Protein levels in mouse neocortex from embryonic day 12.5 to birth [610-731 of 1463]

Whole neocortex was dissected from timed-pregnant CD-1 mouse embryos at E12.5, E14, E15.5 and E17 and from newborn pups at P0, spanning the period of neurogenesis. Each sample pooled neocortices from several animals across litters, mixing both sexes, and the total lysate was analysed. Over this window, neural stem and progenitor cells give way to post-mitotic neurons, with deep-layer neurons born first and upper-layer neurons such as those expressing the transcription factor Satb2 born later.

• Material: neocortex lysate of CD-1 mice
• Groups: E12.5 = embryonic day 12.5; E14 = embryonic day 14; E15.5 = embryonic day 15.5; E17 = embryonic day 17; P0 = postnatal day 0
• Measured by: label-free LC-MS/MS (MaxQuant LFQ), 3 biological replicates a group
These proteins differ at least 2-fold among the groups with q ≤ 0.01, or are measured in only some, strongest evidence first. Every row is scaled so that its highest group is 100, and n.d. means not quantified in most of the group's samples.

| Gene name | Protein name | E12.5 | E14 | E15.5 | E17 | P0 |
| --- | --- | --- | --- | --- | --- | --- |
| Ubr7 | Putative E3 ubiquitin-protein ligase UBR7 | 94 | 100 | 57 | 57 | 37 |
| Camk1d | Calcium/calmodulin-dependent protein kinase type 1D | 26 | 32 | 59 | 59 | 100 |
| Kif22 | Kinesin-like protein KIF22 | 100 | 48 | 26 | n.d. | n.d. |
| Ftsj3 | pre-rRNA 2'-O-ribose RNA methyltransferase FTSJ3 | 100 | 95 | 42 | 28 | 26 |
| Vti1b | Vesicle transport through interaction with t-SNAREs homolog 1B | 36 | 44 | 61 | 64 | 100 |
| Eed | Polycomb protein EED | 100 | 83 | 53 | 52 | 31 |
| Abcf2 | ATP-binding cassette sub-family F member 2 | 100 | 88 | 60 | 47 | 40 |
| Ssh2 | Protein phosphatase Slingshot homolog 2 | 36 | 26 | 85 | 79 | 100 |
| Ssrp1 | FACT complex subunit SSRP1 | 100 | 94 | 66 | 59 | 41 |
| Gsdme | Gasdermin-E | 21 | 26 | 37 | 71 | 100 |
| Septin9 | Septin-9 | 100 | 93 | 56 | 57 | 39 |
| Acsf2 | Medium-chain acyl-CoA ligase ACSF2, mitochondrial | 100 | 79 | 48 | 39 | 31 |
| Znrf2 | E3 ubiquitin-protein ligase ZNRF2 | 30 | 41 | 83 | 100 | 88 |
| Kng1 | Kininogen-1 | 42 | 46 | 32 | 30 | 100 |
| Arhgap32 | Rho GTPase-activating protein 32 | 35 | 34 | 60 | 66 | 100 |
| Chtf18 | Chromosome transmission fidelity protein 18 homolog | 100 | 82 | 43 | 43 | 26 |
| Sema7a | Semaphorin-7A | 20 | 32 | 61 | 66 | 100 |
| Brsk2 | BR serine/threonine kinase 2 | 36 | 63 | 98 | 100 | 98 |
| Kntc1 | Kinetochore-associated protein 1 | 100 | 63 | 31 | 19 | n.d. |
| Rnf14 | E3 ubiquitin-protein ligase RNF14 | 31 | 37 | 61 | 96 | 100 |
| Prdx5 | Peroxiredoxin-5, mitochondrial | 30 | 54 | 100 | 64 | 93 |
| Agpat4 | 1-acyl-sn-glycerol-3-phosphate acyltransferase delta | 25 | 25 | 69 | 51 | 100 |
| Cacnb1 | Voltage-dependent L-type calcium channel subunit beta-1 | 28 | 31 | 89 | 100 | 94 |
| Smarcad1 | SWI/SNF-related matrix-associated actin-dependent regulator of chromatin subfamily A containing DEAD/H box 1 | 91 | 100 | 55 | 62 | 21 |
| Hmga2 | High mobility group protein HMGI-C | 100 | 36 | 23 | n.d. | n.d. |
| Dnph1 | 5-hydroxymethyl-dUMP N-hydrolase | 100 | 80 | 50 | 48 | 35 |
| Actl6a | Actin-like protein 6A | 100 | 96 | 66 | 59 | 37 |
| Rps17 | Small ribosomal subunit protein eS17 | 92 | 100 | 72 | 54 | 34 |
| Wnk2 | Serine/threonine-protein kinase WNK2 | 34 | 27 | 88 | 100 | 62 |
| Nifk | MKI67 FHA domain-interacting nucleolar phosphoprotein | 97 | 100 | 45 | 37 | 37 |
| Rpl28 | Large ribosomal subunit protein eL28 | 82 | 100 | 46 | 37 | 34 |
| Lamb1 | Laminin subunit beta-1 | 91 | 100 | 51 | 32 | 39 |
| Clcn6 | H(+)/Cl(-) exchange transporter 6 | 23 | 33 | 56 | 100 | 99 |
| Bcl11a | BCL11 transcription factor A | 42 | 31 | 59 | 70 | 100 |
| Slc27a4 | Long-chain fatty acid transport protein 4 | 30 | 32 | 72 | 92 | 100 |
| Ipo5 | Importin-5 | 100 | 76 | 48 | 47 | 36 |
| Exoc8 | Exocyst complex component 8 | 35 | 40 | 74 | 82 | 100 |
| Nop2 | 28S rRNA (cytosine-C(5))-methyltransferase | 100 | 83 | 50 | 34 | 31 |
| Plcl1 | Inactive phospholipase C-like protein 1 | 32 | 42 | 76 | 79 | 100 |
| Scamp1 | Secretory carrier-associated membrane protein 1 | 26 | 51 | 48 | 93 | 100 |
| Casp3 | Caspase-3 | 39 | 48 | 79 | 95 | 100 |
| Q6PIU9 | Uncharacterized protein FLJ45252 homolog | 94 | 100 | 63 | 47 | 30 |
| Ppat | Amidophosphoribosyltransferase | 100 | 74 | 41 | 38 | 43 |
| Dnmt3a | DNA (cytosine-5)-methyltransferase 3A | 93 | 100 | 46 | 40 | 45 |
| Sestd1 | SEC14 domain and spectrin repeat-containing protein 1 | 31 | 47 | 74 | 99 | 100 |
| Rab7a | Ras-related protein Rab-7a | 41 | 44 | 71 | 85 | 100 |
| Rapgef2 | Rap guanine nucleotide exchange factor 2 | 38 | 44 | 73 | 66 | 100 |
| Slc25a12 | Electrogenic aspartate/glutamate antiporter SLC25A12, mitochondrial | 33 | 41 | 81 | 80 | 100 |
| Hmgn5 | High mobility group nucleosome-binding domain-containing protein 5 | 82 | 100 | 75 | 54 | 32 |
| Acot1/Acot2 | Acyl-coenzyme A thioesterase 1 | 42 | 51 | 84 | 100 | 86 |
| Nln | Neurolysin, mitochondrial | 38 | 41 | 63 | 74 | 100 |
| Hdlbp | Vigilin | 100 | 88 | 39 | 42 | 37 |
| Nck1 | SH2/SH3 adapter protein Nck1 | 100 | 95 | 41 | 39 | 29 |
| Nipsnap1 | Protein NipSnap homolog 1 | 47 | 41 | 85 | 80 | 100 |
| Bcan | Brevican core protein | 23 | 17 | 21 | 21 | 100 |
| Gtf2i | General transcription factor II-I | 100 | 92 | 63 | 61 | 42 |
| Glul | Glutamine synthetase | 31 | 33 | 34 | 37 | 100 |
| Skt | Sickle tail protein | 78 | 100 | 32 | 29 | n.d. |
| Phactr4 | Phosphatase and actin regulator 4 | 100 | 83 | 51 | 56 | 29 |
| Mtss1 | Protein MTSS 1 | 37 | 38 | 67 | 80 | 100 |
| Adap1 | ArfGAP with dual PH domains 1 | n.d. | n.d. | n.d. | 28 | 100 |
| Nudt16 | U8 snoRNA-decapping enzyme | 38 | 42 | 76 | 78 | 100 |
| Pik3cb | Phosphatidylinositol 4,5-bisphosphate 3-kinase catalytic subunit beta isoform | 34 | 25 | 94 | 81 | 100 |
| Papola | Poly(A) polymerase alpha | 100 | 96 | 66 | 60 | 41 |
| Mapk14 | Mitogen-activated protein kinase 14 | 100 | 69 | 44 | 39 | 29 |
| Hirip3 | HIRA-interacting protein 3 | 100 | 62 | 38 | 32 | n.d. |
| Alg2 | Alpha-1,3/1,6-mannosyltransferase ALG2 | 42 | 53 | 75 | 82 | 100 |
| Panx1 | Pannexin-1 | 24 | 23 | 63 | 98 | 100 |
| Dek | Protein DEK | 100 | 95 | 64 | 59 | 35 |
| Baiap2 | BAR/IMD domain-containing adapter protein 2 | 34 | 41 | 71 | 68 | 100 |
| Wdr44 | WD repeat-containing protein 44 | 37 | 42 | 75 | 100 | 99 |
| Exoc3 | Exocyst complex component 3 | 44 | 33 | 78 | 86 | 100 |
| Apoe | Apolipoprotein E | 100 | 71 | 40 | 41 | 82 |
| Dpysl4 | Dihydropyrimidinase-related protein 4 | 41 | 48 | 80 | 80 | 100 |
| Pdlim1 | PDZ and LIM domain protein 1 | 100 | 77 | 43 | 34 | n.d. |
| Ppp6r2 | Serine/threonine-protein phosphatase 6 regulatory subunit 2 | 36 | 40 | 77 | 72 | 100 |
| Pgrmc2 | Membrane-associated progesterone receptor component 2 | 43 | 33 | 81 | 78 | 100 |
| Hadhb | Trifunctional enzyme subunit beta, mitochondrial | 91 | 100 | 74 | 67 | 39 |
| Rtl8b | CAAX box 1 homolog A (Human) | 27 | 36 | 44 | 44 | 100 |
| Fgg | Fibrinogen gamma chain | 43 | 42 | 27 | 25 | 100 |
| Sin3a | Paired amphipathic helix protein Sin3a | 76 | 100 | 48 | 58 | 29 |
| Rps6ka3 | Ribosomal protein S6 kinase alpha-3 | 100 | 64 | 42 | 49 | 33 |
| Praf2 | PRA1 family protein 2 | 40 | 24 | 68 | 85 | 100 |
| Slc25a22 | Mitochondrial glutamate carrier 1 | 15 | 15 | 51 | 46 | 100 |
| Armc6 | Armadillo repeat-containing protein 6 | 34 | 47 | 63 | 91 | 100 |
| Slfn9 | Schlafen family member 9 | 100 | 69 | 40 | 33 | 35 |
| Epm2aip1 | EPM2A-interacting protein 1 | 23 | 36 | 51 | 88 | 100 |
| Grk2 | Beta-adrenergic receptor kinase 1 | 47 | 39 | 62 | 77 | 100 |
| Magi3 | Membrane-associated guanylate kinase, WW and PDZ domain-containing protein 3 | 31 | 31 | 46 | 67 | 100 |
| Ptn | Pleiotrophin | 39 | 31 | 54 | 42 | 100 |
| Arhgef11 | Rho guanine nucleotide exchange factor 11 | 29 | 39 | 75 | 91 | 100 |
| Pkia | cAMP-dependent protein kinase inhibitor alpha | 28 | 32 | 42 | 41 | 100 |
| Mast1 | Microtubule-associated serine/threonine-protein kinase 1 | 33 | 31 | 68 | 73 | 100 |
| Rrp1b | Ribosomal RNA processing protein 1 homolog B | 100 | 63 | 42 | 40 | 25 |
| Cpd | Carboxypeptidase D | 45 | 31 | 64 | 72 | 100 |
| Mcmbp | Mini-chromosome maintenance complex-binding protein | 100 | 96 | 63 | 61 | 42 |
| Atp6v1d | V-type proton ATPase subunit D | 31 | 46 | 69 | 69 | 100 |
| Trp53i11 | Tumor protein p53-inducible protein 11 | 27 | 43 | 100 | 98 | 68 |
| Necap1 | Adaptin ear-binding coat-associated protein 1 | 36 | 43 | 63 | 62 | 100 |
| Arhgef12 | Rho guanine nucleotide exchange factor 12 | 45 | 44 | 87 | 100 | 99 |
| Ccnyl1 | Cyclin-Y-like protein 1 | 35 | 46 | 72 | 88 | 100 |
| Asns | Asparagine synthetase [glutamine-hydrolyzing] | 53 | 54 | 31 | 45 | 100 |
| Clstn1 | Calsyntenin-1 | 34 | 42 | 60 | 60 | 100 |
| Septin3 | Neuronal-specific septin-3 | 33 | 49 | 82 | 100 | 98 |
| Cpne3 | Copine-3 | 84 | 100 | 55 | 59 | 29 |
| Plec | Plectin | 100 | 98 | 37 | 33 | 39 |
| Ppig | Peptidyl-prolyl cis-trans isomerase G | 62 | 56 | 100 | 55 | 27 |
| Stx16 | Syntaxin-16 | n.d. | 29 | 54 | 76 | 100 |
| Cbx2 | Chromobox protein homolog 2 | 100 | 61 | 40 | 30 | n.d. |
| Vta1 | Vacuolar protein sorting-associated protein VTA1 homolog | 33 | 44 | 71 | 100 | 90 |
| Sox2 | Transcription factor SOX-2 | 100 | 55 | 23 | n.d. | n.d. |
| Tcp11l1 | T-complex protein 11-like protein 1 | 34 | 35 | 69 | 100 | 88 |
| Phf24 | PHD finger protein 24 | n.d. | n.d. | 39 | 34 | 100 |
| Dicer1 | Endoribonuclease Dicer | 100 | 85 | 48 | 48 | 37 |
| Pus10 | tRNA pseudouridine synthase Pus10 | 100 | 84 | 53 | 42 | 35 |
| Rpl27 | Large ribosomal subunit protein eL27 | 69 | 100 | 46 | 44 | 29 |
| Pes1 | Pescadillo homolog | 100 | 69 | 48 | 43 | 34 |
| Opa1 | Dynamin-like GTPase OPA1, mitochondrial | 36 | 47 | 72 | 78 | 100 |
| Cd47 | Leukocyte surface antigen CD47 | n.d. | n.d. | 16 | 73 | 100 |
| Pard6b | Partitioning defective 6 homolog beta | 98 | 100 | 83 | 83 | 28 |
| Ddx27 | Probable ATP-dependent RNA helicase DDX27 | 100 | 75 | 42 | 38 | 38 |
| Gpi | Glucose-6-phosphate isomerase | 96 | 100 | 65 | 50 | 33 |